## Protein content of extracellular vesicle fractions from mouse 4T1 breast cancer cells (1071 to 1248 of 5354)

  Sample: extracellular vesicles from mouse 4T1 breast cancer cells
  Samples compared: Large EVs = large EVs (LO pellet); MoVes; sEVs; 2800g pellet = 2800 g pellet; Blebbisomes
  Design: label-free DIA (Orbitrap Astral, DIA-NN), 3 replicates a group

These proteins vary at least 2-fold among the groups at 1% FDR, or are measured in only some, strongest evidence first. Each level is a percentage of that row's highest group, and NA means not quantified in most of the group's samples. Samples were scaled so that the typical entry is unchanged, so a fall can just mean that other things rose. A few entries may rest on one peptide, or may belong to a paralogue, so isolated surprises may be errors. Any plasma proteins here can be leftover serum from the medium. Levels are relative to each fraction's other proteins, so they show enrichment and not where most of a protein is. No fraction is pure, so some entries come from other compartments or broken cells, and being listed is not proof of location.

  Ndufa6 [Q9CQZ5]; Large EVs = 7, MoVes = 100, sEVs = NA, 2800g pellet = 23, Blebbisomes = 55
  Pcolce [Q61398]; Large EVs = 27, MoVes = 28, sEVs = 100, 2800g pellet = 93, Blebbisomes = 10
  Emc8 [O70378]; Large EVs = 30, MoVes = 30, sEVs = 8, 2800g pellet = 100, Blebbisomes = 94
  Palm [Q9Z0P4]; Large EVs = 12, MoVes = 78, sEVs = 100, 2800g pellet = 8, Blebbisomes = 31
  Timm23 [Q9WTQ8]; Large EVs = 6, MoVes = 52, sEVs = NA, 2800g pellet = 27, Blebbisomes = 100
  Prpsap2 [Q8R574]; Large EVs = 80, MoVes = 8, sEVs = 34, 2800g pellet = 100, Blebbisomes = 41
  Tm9sf3 [Q9ET30]; Large EVs = 16, MoVes = 100, sEVs = 11, 2800g pellet = 64, Blebbisomes = 24
  H2-Ea [P01904]; Large EVs = <1, MoVes = NA, sEVs = NA, 2800g pellet = NA, Blebbisomes = 100
  Dars2 [Q8BIP0]; Large EVs = 13, MoVes = 96, sEVs = 3, 2800g pellet = 27, Blebbisomes = 100
  Cyb5a [P56395]; Large EVs = 27, MoVes = 28, sEVs = 5, 2800g pellet = 100, Blebbisomes = 48
  Eif3a [P23116]; Large EVs = 76, MoVes = 9, sEVs = 73, 2800g pellet = 100, Blebbisomes = 52
  Tkt [P40142]; Large EVs = 100, MoVes = 12, sEVs = 49, 2800g pellet = 76, Blebbisomes = 27
  Ankh [Q9JHZ2]; Large EVs = 9, MoVes = 23, sEVs = 100, 2800g pellet = 19, Blebbisomes = 22
  Lman1 [Q9D0F3]; Large EVs = 20, MoVes = 100, sEVs = 15, 2800g pellet = 75, Blebbisomes = 15
  Ifitm2 [Q99J93]; Large EVs = 11, MoVes = 46, sEVs = 100, 2800g pellet = 16, Blebbisomes = 22
  Metap1d [Q9CPW9]; Large EVs = 3, MoVes = 100, sEVs = NA, 2800g pellet = 10, Blebbisomes = 13
  Itgb2 [P11835]; Large EVs = 11, MoVes = 100, sEVs = 7, 2800g pellet = 26, Blebbisomes = 17
  Abcd3 [P55096]; Large EVs = 38, MoVes = 41, sEVs = 3, 2800g pellet = 90, Blebbisomes = 100
  Shcbp1 [Q9Z179]; Large EVs = 13, MoVes = 13, sEVs = 8, 2800g pellet = 14, Blebbisomes = 100
  Mrpl20 [Q9CQL4]; Large EVs = 5, MoVes = 100, sEVs = NA, 2800g pellet = 15, Blebbisomes = 47
  Uqcc2 [Q9CQY6]; Large EVs = 5, MoVes = 100, sEVs = NA, 2800g pellet = 30, Blebbisomes = 85
  Sfpq [Q8VIJ6]; Large EVs = 100, MoVes = 6, sEVs = 61, 2800g pellet = 57, Blebbisomes = 37
  Lman2 [Q9DBH5]; Large EVs = 23, MoVes = 100, sEVs = 11, 2800g pellet = 64, Blebbisomes = 26
  Procr [Q64695]; Large EVs = 9, MoVes = 100, sEVs = 16, 2800g pellet = 16, Blebbisomes = 14
  Tmx2 [Q9D710]; Large EVs = 26, MoVes = 95, sEVs = 7, 2800g pellet = 100, Blebbisomes = 50
  Anxa1 [P10107]; Large EVs = 100, MoVes = 14, sEVs = 16, 2800g pellet = 91, Blebbisomes = 15
  Thnsl1 [Q8BH55]; Large EVs = 15, MoVes = 34, sEVs = 5, 2800g pellet = 38, Blebbisomes = 100
  C4b [P01029]; Large EVs = 8, MoVes = 49, sEVs = 100, 2800g pellet = 7, Blebbisomes = 13
  Gtpbp10 [Q8K013]; Large EVs = 5, MoVes = 39, sEVs = NA, 2800g pellet = 9, Blebbisomes = 100
  Lnpep [Q8C129]; Large EVs = 32, MoVes = 100, sEVs = 13, 2800g pellet = 70, Blebbisomes = 21
  Eif3m [Q99JX4]; Large EVs = 48, MoVes = 6, sEVs = 28, 2800g pellet = 100, Blebbisomes = 36
  Praf2 [Q9JIG8]; Large EVs = 37, MoVes = NA, sEVs = 9, 2800g pellet = 100, Blebbisomes = 18
  Itgb3 [O54890]; Large EVs = 25, MoVes = 31, sEVs = 100, 2800g pellet = 31, Blebbisomes = 7
  Ndufa11 [Q9D8B4]; Large EVs = 18, MoVes = 100, sEVs = 3, 2800g pellet = 69, Blebbisomes = 68
  Pals2 [Q9JLB0]; Large EVs = 31, MoVes = 50, sEVs = 100, 2800g pellet = 9, Blebbisomes = 50
  Lrrc8c [Q8R502]; Large EVs = 44, MoVes = 100, sEVs = 12, 2800g pellet = 87, Blebbisomes = 93
  Spred1 [Q924S8]; Large EVs = 12, MoVes = 52, sEVs = 100, 2800g pellet = 5, Blebbisomes = 16
  Rnf13 [O54965]; Large EVs = 8, MoVes = 100, sEVs = 19, 2800g pellet = 20, Blebbisomes = 13
  Bola1 [Q9D8S9]; Large EVs = 17, MoVes = 100, sEVs = 8, 2800g pellet = 18, Blebbisomes = 36
  Mrps28 [Q9CY16]; Large EVs = 9, MoVes = 82, sEVs = NA, 2800g pellet = 22, Blebbisomes = 100
  Ctsz [Q9WUU7]; Large EVs = 13, MoVes = 100, sEVs = 16, 2800g pellet = 25, Blebbisomes = 69
  Mbtps1 [Q9WTZ2]; Large EVs = 7, MoVes = 35, sEVs = 100, 2800g pellet = 15, Blebbisomes = 12
  Mrps18b [Q99N84]; Large EVs = 6, MoVes = 100, sEVs = NA, 2800g pellet = 20, Blebbisomes = 65
  Kpna2 [P52293]; Large EVs = 32, MoVes = 28, sEVs = 37, 2800g pellet = 9, Blebbisomes = 100
  Plcg2 [Q8CIH5]; Large EVs = 100, MoVes = 11, sEVs = 47, 2800g pellet = 86, Blebbisomes = 24
  Heg1 [E9Q7X6]; Large EVs = 18, MoVes = 4, sEVs = 100, 2800g pellet = 27, Blebbisomes = 13
  Psme1 [P97371]; Large EVs = 100, MoVes = 12, sEVs = 17, 2800g pellet = 94, Blebbisomes = 34
  Rnaset2a [C0HKG5]; Large EVs = 7, MoVes = 100, sEVs = 12, 2800g pellet = 17, Blebbisomes = 80
  Ccn2 [P29268]; Large EVs = 8, MoVes = 100, sEVs = 23, 2800g pellet = 16, Blebbisomes = 40
  Cept1 [Q8BGS7]; Large EVs = 38, MoVes = 9, sEVs = 5, 2800g pellet = 100, Blebbisomes = 42
  Sacm1l [Q9EP69]; Large EVs = 56, MoVes = 43, sEVs = 13, 2800g pellet = 76, Blebbisomes = 100
  Pign [Q9R1S3]; Large EVs = 29, MoVes = 100, sEVs = 6, 2800g pellet = 91, Blebbisomes = 54
  Tubb2a [Q7TMM9]; Large EVs = 100, MoVes = 6, sEVs = 88, 2800g pellet = 55, Blebbisomes = 60
  Dhcr24 [Q8VCH6]; Large EVs = 31, MoVes = 79, sEVs = 7, 2800g pellet = 100, Blebbisomes = 56
  Mtfp1 [Q9CRB8]; Large EVs = 2, MoVes = 16, sEVs = NA, 2800g pellet = 11, Blebbisomes = 100
  Mpdu1 [Q9R0Q9]; Large EVs = 14, MoVes = 76, sEVs = 4, 2800g pellet = 100, Blebbisomes = 26
  Macrod1 [Q922B1]; Large EVs = 23, MoVes = 66, sEVs = 7, 2800g pellet = 46, Blebbisomes = 100
  Ccn1 [P18406]; Large EVs = 7, MoVes = 95, sEVs = 100, 2800g pellet = 11, Blebbisomes = 40
  Mgst1 [Q91VS7]; Large EVs = 24, MoVes = NA, sEVs = 4, 2800g pellet = 100, Blebbisomes = 31
  Ogfod3 [Q9D136]; Large EVs = 22, MoVes = 100, sEVs = 4, 2800g pellet = 67, Blebbisomes = 36
  Ndfip1 [Q8R0W6]; Large EVs = 8, MoVes = 100, sEVs = 75, 2800g pellet = 9, Blebbisomes = 63
  Il6st [Q00560]; Large EVs = 10, MoVes = 100, sEVs = 11, 2800g pellet = 21, Blebbisomes = 12
  Serpine1 [P22777]; Large EVs = 11, MoVes = 100, sEVs = 38, 2800g pellet = 14, Blebbisomes = 31
  Wls [Q6DID7]; Large EVs = 31, MoVes = 75, sEVs = 12, 2800g pellet = 100, Blebbisomes = 45
  Samhd1 [Q60710]; Large EVs = 100, MoVes = 7, sEVs = 76, 2800g pellet = 99, Blebbisomes = 26
  Them4 [Q3UUI3]; Large EVs = 4, MoVes = 100, sEVs = NA, 2800g pellet = 19, Blebbisomes = 59
  Ftsj3 [Q9DBE9]; Large EVs = 5, MoVes = 100, sEVs = 5, 2800g pellet = 17, Blebbisomes = NA
  Tex264 [E9Q137]; Large EVs = 32, MoVes = 87, sEVs = 8, 2800g pellet = 100, Blebbisomes = 66
  Snx18 [Q91ZR2]; Large EVs = 18, MoVes = 7, sEVs = 100, 2800g pellet = 15, Blebbisomes = 10
  Thumpd1 [Q99J36]; Large EVs = 100, MoVes = 6, sEVs = 29, 2800g pellet = 95, Blebbisomes = 30
  Ndufaf1 [Q9CWX2]; Large EVs = 9, MoVes = 100, sEVs = NA, 2800g pellet = 30, Blebbisomes = 75
  Mars1 [Q68FL6]; Large EVs = 100, MoVes = 4, sEVs = 81, 2800g pellet = 63, Blebbisomes = 35
  St14 [P56677]; Large EVs = 26, MoVes = 62, sEVs = 100, 2800g pellet = 29, Blebbisomes = 12
  Txndc15 [Q6P6J9]; Large EVs = 14, MoVes = 100, sEVs = 7, 2800g pellet = 48, Blebbisomes = 47
  Tmprss11e [Q5S248]; Large EVs = 17, MoVes = 100, sEVs = 64, 2800g pellet = 18, Blebbisomes = 14
  Lman2l [P59481]; Large EVs = 26, MoVes = 88, sEVs = 11, 2800g pellet = 100, Blebbisomes = 32
  Tm2d2 [Q8R0I4]; Large EVs = 14, MoVes = 100, sEVs = 6, 2800g pellet = 21, Blebbisomes = 23
  Piezo1 [E2JF22]; Large EVs = 23, MoVes = 100, sEVs = 11, 2800g pellet = 39, Blebbisomes = 59
  Dek [Q7TNV0]; Large EVs = 44, MoVes = 4, sEVs = 96, 2800g pellet = 100, Blebbisomes = 39
  Mpp1 [P70290]; Large EVs = 29, MoVes = 34, sEVs = 100, 2800g pellet = 8, Blebbisomes = 28
  Entpd3 [Q8BFW6]; Large EVs = 30, MoVes = 100, sEVs = 14, 2800g pellet = 28, Blebbisomes = 12
  Galnt12 [Q8BGT9]; Large EVs = 12, MoVes = 100, sEVs = 9, 2800g pellet = 58, Blebbisomes = 18
  Antkmt [Q501J2]; Large EVs = 6, MoVes = 47, sEVs = NA, 2800g pellet = 14, Blebbisomes = 100
  Ltbp3 [Q61810]; Large EVs = 16, MoVes = 100, sEVs = 9, 2800g pellet = 32, Blebbisomes = 16
  Bmpr1a [P36895]; Large EVs = 10, MoVes = 30, sEVs = 100, 2800g pellet = 6, Blebbisomes = 12
  Ap3b1 [Q9Z1T1]; Large EVs = 81, MoVes = 7, sEVs = 41, 2800g pellet = 100, Blebbisomes = 65
  Mttp [O08601]; Large EVs = 14, MoVes = 100, sEVs = 6, 2800g pellet = 34, Blebbisomes = 13
  Cbr4 [Q91VT4]; Large EVs = 29, MoVes = 23, sEVs = 7, 2800g pellet = 67, Blebbisomes = 100
  Chp1 [P61022]; Large EVs = 39, MoVes = 12, sEVs = 15, 2800g pellet = 100, Blebbisomes = 29
  Ldlr [P35951]; Large EVs = 14, MoVes = 100, sEVs = 18, 2800g pellet = 35, Blebbisomes = 41
  Ugdh [O70475]; Large EVs = 86, MoVes = 10, sEVs = 100, 2800g pellet = 68, Blebbisomes = 29
  Terf2 [O35144]; Large EVs = 3, MoVes = NA, sEVs = 2, 2800g pellet = 5, Blebbisomes = 100
  Slc35b1 [P97858]; Large EVs = 24, MoVes = 100, sEVs = 3, 2800g pellet = 35, Blebbisomes = 82
  Kif14 [L0N7N1]; Large EVs = 21, MoVes = 45, sEVs = 8, 2800g pellet = 11, Blebbisomes = 100
  Rgn [Q64374]; Large EVs = 3, MoVes = NA, sEVs = 100, 2800g pellet = 3, Blebbisomes = NA
  H2-Q8 [P14430]; Large EVs = 22, MoVes = 42, sEVs = 100, 2800g pellet = 23, Blebbisomes = 5
  Cacna1c [Q01815]; Large EVs = 25, MoVes = 43, sEVs = 100, 2800g pellet = 8, Blebbisomes = 5
  Cars2 [Q8BYM8]; Large EVs = 7, MoVes = 100, sEVs = NA, 2800g pellet = 28, Blebbisomes = 79
  S100a10 [P08207]; Large EVs = 98, MoVes = 12, sEVs = 21, 2800g pellet = 100, Blebbisomes = 25
  Eci2 [Q9WUR2]; Large EVs = 24, MoVes = 75, sEVs = 4, 2800g pellet = 100, Blebbisomes = 73
  Acox2 [Q9QXD1]; Large EVs = 93, MoVes = 23, sEVs = 5, 2800g pellet = 100, Blebbisomes = 81
  Tax1bp3 [Q9DBG9]; Large EVs = 15, MoVes = 100, sEVs = 40, 2800g pellet = 11, Blebbisomes = 28
  Armc1 [Q9D7A8]; Large EVs = 34, MoVes = 4, sEVs = 15, 2800g pellet = 100, Blebbisomes = 33
  Ist1 [Q9CX00]; Large EVs = 17, MoVes = 24, sEVs = 100, 2800g pellet = 12, Blebbisomes = 17
  Mboat7 [Q8CHK3]; Large EVs = 25, MoVes = 12, sEVs = 4, 2800g pellet = 100, Blebbisomes = 43
  Mal2 [Q8BI08]; Large EVs = 81, MoVes = 100, sEVs = 4, 2800g pellet = 91, Blebbisomes = 12
  Grpel2 [O88396]; Large EVs = 3, MoVes = 42, sEVs = NA, 2800g pellet = NA, Blebbisomes = 100
  B3gnt3 [Q5JCS9]; Large EVs = 9, MoVes = 100, sEVs = 19, 2800g pellet = 26, Blebbisomes = 22
  Rdh13 [Q8CEE7]; Large EVs = 11, MoVes = 27, sEVs = 5, 2800g pellet = 22, Blebbisomes = 100
  Tubb4b [P68372]; Large EVs = 100, MoVes = 8, sEVs = 94, 2800g pellet = 77, Blebbisomes = 97
  Sars1 [P26638]; Large EVs = 100, MoVes = 11, sEVs = 72, 2800g pellet = 84, Blebbisomes = 48
  Lmna [P48678]; Large EVs = 100, MoVes = 12, sEVs = 34, 2800g pellet = 80, Blebbisomes = 43
  Tmem259 [Q8CIV2]; Large EVs = 13, MoVes = 100, sEVs = 4, 2800g pellet = 25, Blebbisomes = 38
  Bnip3l [Q9Z2F7]; Large EVs = 19, MoVes = 57, sEVs = 7, 2800g pellet = 100, Blebbisomes = 48
  Yes1 [Q04736]; Large EVs = 38, MoVes = 33, sEVs = 100, 2800g pellet = 11, Blebbisomes = 25
  Krt8 [P11679]; Large EVs = 46, MoVes = 72, sEVs = 13, 2800g pellet = 43, Blebbisomes = 100
  Brox [Q8K2Q7]; Large EVs = 21, MoVes = 18, sEVs = 100, 2800g pellet = 11, Blebbisomes = 11
  mt-Co3 [P00416]; Large EVs = 9, MoVes = 100, sEVs = NA, 2800g pellet = 57, Blebbisomes = 35
  Lcn2 [P11672]; Large EVs = 51, MoVes = 58, sEVs = 10, 2800g pellet = 100, Blebbisomes = 17
  Abce1 [P61222]; Large EVs = 100, MoVes = 11, sEVs = 80, 2800g pellet = 41, Blebbisomes = 63
  Acsl5 [Q8JZR0]; Large EVs = 72, MoVes = 12, sEVs = 15, 2800g pellet = 100, Blebbisomes = 50
  Sypl1 [O09117]; Large EVs = 36, MoVes = 100, sEVs = 12, 2800g pellet = 74, Blebbisomes = 21
  Fam3a [Q9D8T0]; Large EVs = 9, MoVes = 100, sEVs = 7, 2800g pellet = 22, Blebbisomes = 21
  Cd109 [Q8R422]; Large EVs = 42, MoVes = 71, sEVs = 100, 2800g pellet = 68, Blebbisomes = 4
  Efcab14 [Q8BGQ6]; Large EVs = 16, MoVes = 100, sEVs = 8, 2800g pellet = 49, Blebbisomes = 22
  Itgb1 [P09055]; Large EVs = 17, MoVes = 100, sEVs = 32, 2800g pellet = 20, Blebbisomes = 14
  Flnc [Q8VHX6]; Large EVs = 43, MoVes = 100, sEVs = 14, 2800g pellet = 38, Blebbisomes = 47
  Padi2 [Q08642]; Large EVs = 74, MoVes = 7, sEVs = 23, 2800g pellet = 100, Blebbisomes = 14
  Rasa3 [Q60790]; Large EVs = 21, MoVes = 39, sEVs = 100, 2800g pellet = 5, Blebbisomes = 34
  Tmed2 [Q9R0Q3]; Large EVs = 23, MoVes = 99, sEVs = 8, 2800g pellet = 100, Blebbisomes = 34
  B4galnt1 [Q09200]; Large EVs = 12, MoVes = 100, sEVs = 11, 2800g pellet = 42, Blebbisomes = 14
  Ephb4 [P54761]; Large EVs = 15, MoVes = 34, sEVs = 100, 2800g pellet = 11, Blebbisomes = 15
  Ctsa [P16675]; Large EVs = 10, MoVes = 100, sEVs = 11, 2800g pellet = 24, Blebbisomes = 33
  Vps4b [P46467]; Large EVs = 20, MoVes = 15, sEVs = 100, 2800g pellet = 10, Blebbisomes = 17
  Ndufb6 [Q3UIU2]; Large EVs = 13, MoVes = 100, sEVs = NA, 2800g pellet = 59, Blebbisomes = 70
  Dtymk [P97930]; Large EVs = 19, MoVes = 46, sEVs = 12, 2800g pellet = 10, Blebbisomes = 100
  Mthfd1 [Q922D8]; Large EVs = 100, MoVes = 11, sEVs = 63, 2800g pellet = 48, Blebbisomes = 53
  Tusc3 [Q8BTV1]; Large EVs = 14, MoVes = 77, sEVs = 5, 2800g pellet = 46, Blebbisomes = 100
  Trabd [Q99JY4]; Large EVs = 34, MoVes = 41, sEVs = 5, 2800g pellet = 100, Blebbisomes = 83
  Ndufaf5 [A2APY7]; Large EVs = 8, MoVes = 100, sEVs = NA, 2800g pellet = 37, Blebbisomes = 64
  Pccb [Q99MN9]; Large EVs = 10, MoVes = 100, sEVs = 2, 2800g pellet = 50, Blebbisomes = 40
  Stxbp3 [Q60770]; Large EVs = 40, MoVes = 20, sEVs = 100, 2800g pellet = 25, Blebbisomes = 11
  Sec31a [Q3UPL0]; Large EVs = 100, MoVes = 8, sEVs = 66, 2800g pellet = 56, Blebbisomes = 42
  Nme2 [Q01768]; Large EVs = 41, MoVes = 100, sEVs = 15, 2800g pellet = 43, Blebbisomes = 42
  Lum [P51885]; Large EVs = 10, MoVes = 21, sEVs = 100, 2800g pellet = 19, Blebbisomes = 3
  Galnt2 [Q6PB93]; Large EVs = 14, MoVes = 100, sEVs = 13, 2800g pellet = 66, Blebbisomes = 17
  Hgfac [Q9R098]; Large EVs = 9, MoVes = 100, sEVs = 44, 2800g pellet = 7, Blebbisomes = 24
  Gatb [Q99JT1]; Large EVs = 3, MoVes = 100, sEVs = NA, 2800g pellet = 8, Blebbisomes = 71
  Hmgb2 [P30681]; Large EVs = 69, MoVes = 8, sEVs = 100, 2800g pellet = 61, Blebbisomes = 45
  Igbp1 [Q61249]; Large EVs = 78, MoVes = 8, sEVs = 76, 2800g pellet = 100, Blebbisomes = 31
  Tmem11 [Q8BK08]; Large EVs = 10, MoVes = 24, sEVs = NA, 2800g pellet = 50, Blebbisomes = 100
  Gcn1 [E9PVA8]; Large EVs = 94, MoVes = 10, sEVs = 61, 2800g pellet = 21, Blebbisomes = 100
  Nucb2 [P81117]; Large EVs = 21, MoVes = 100, sEVs = 11, 2800g pellet = 63, Blebbisomes = 16
  Nap1l4 [Q78ZA7]; Large EVs = 64, MoVes = 12, sEVs = 24, 2800g pellet = 100, Blebbisomes = 27
  Ilvbl [Q8BU33]; Large EVs = 26, MoVes = 14, sEVs = 7, 2800g pellet = 100, Blebbisomes = 34
  Pkp4 [Q68FH0]; Large EVs = 12, MoVes = 12, sEVs = 100, 2800g pellet = 5, Blebbisomes = 20
  Nid1 [P10493]; Large EVs = 5, MoVes = 33, sEVs = 100, 2800g pellet = 7, Blebbisomes = 34
  Nolc1 [E9Q5C9]; Large EVs = 100, MoVes = 5, sEVs = 59, 2800g pellet = 77, Blebbisomes = 50
  Fmnl1 [Q9JL26]; Large EVs = 30, MoVes = 31, sEVs = 100, 2800g pellet = 6, Blebbisomes = 37
  Lrp8 [Q924X6]; Large EVs = 15, MoVes = 100, sEVs = 8, 2800g pellet = 37, Blebbisomes = 35
  Rpia [P47968]; Large EVs = 58, MoVes = 100, sEVs = 11, 2800g pellet = 62, Blebbisomes = 22
  Prpf8 [Q99PV0]; Large EVs = 60, MoVes = 10, sEVs = 100, 2800g pellet = 68, Blebbisomes = 39
  Erbb2 [P70424]; Large EVs = 25, MoVes = 100, sEVs = 14, 2800g pellet = 16, Blebbisomes = 14
  Qsox2 [Q3TMX7]; Large EVs = 10, MoVes = 100, sEVs = 8, 2800g pellet = 32, Blebbisomes = 12
  Pls3 [Q99K51]; Large EVs = 49, MoVes = 100, sEVs = 13, 2800g pellet = 33, Blebbisomes = 65
  Lars1 [Q8BMJ2]; Large EVs = 100, MoVes = 4, sEVs = 77, 2800g pellet = 54, Blebbisomes = 38
  Src [P05480]; Large EVs = 28, MoVes = 38, sEVs = 100, 2800g pellet = 9, Blebbisomes = 22
  Dctn2 [Q99KJ8]; Large EVs = 76, MoVes = 11, sEVs = 19, 2800g pellet = 100, Blebbisomes = 44
  Phgdh [Q61753]; Large EVs = 100, MoVes = 16, sEVs = 84, 2800g pellet = 63, Blebbisomes = 81
  Pcbp1 [P60335]; Large EVs = 100, MoVes = 12, sEVs = 82, 2800g pellet = 75, Blebbisomes = 50
  Lactb [Q9EP89]; Large EVs = 5, MoVes = 13, sEVs = 9, 2800g pellet = 11, Blebbisomes = 100
  Mtco1 [P00397]; Large EVs = 9, MoVes = 100, sEVs = NA, 2800g pellet = 36, Blebbisomes = 52
  Gapdh [P16858]; Large EVs = 100, MoVes = 14, sEVs = 67, 2800g pellet = 67, Blebbisomes = 61
  Mtnd5 [P03921]; Large EVs = 11, MoVes = 100, sEVs = 6, 2800g pellet = 55, Blebbisomes = 48
  Serpine2 [Q07235]; Large EVs = 3, MoVes = 9, sEVs = 100, 2800g pellet = 3, Blebbisomes = 31
  Prodh [Q9WU79]; Large EVs = 9, MoVes = 68, sEVs = NA, 2800g pellet = 24, Blebbisomes = 100
  Ubtd1 [Q91WB7]; Large EVs = 13, MoVes = 30, sEVs = 100, 2800g pellet = 7, Blebbisomes = 17
  Sigmar1 [O55242]; Large EVs = 12, MoVes = 100, sEVs = 3, 2800g pellet = 45, Blebbisomes = 26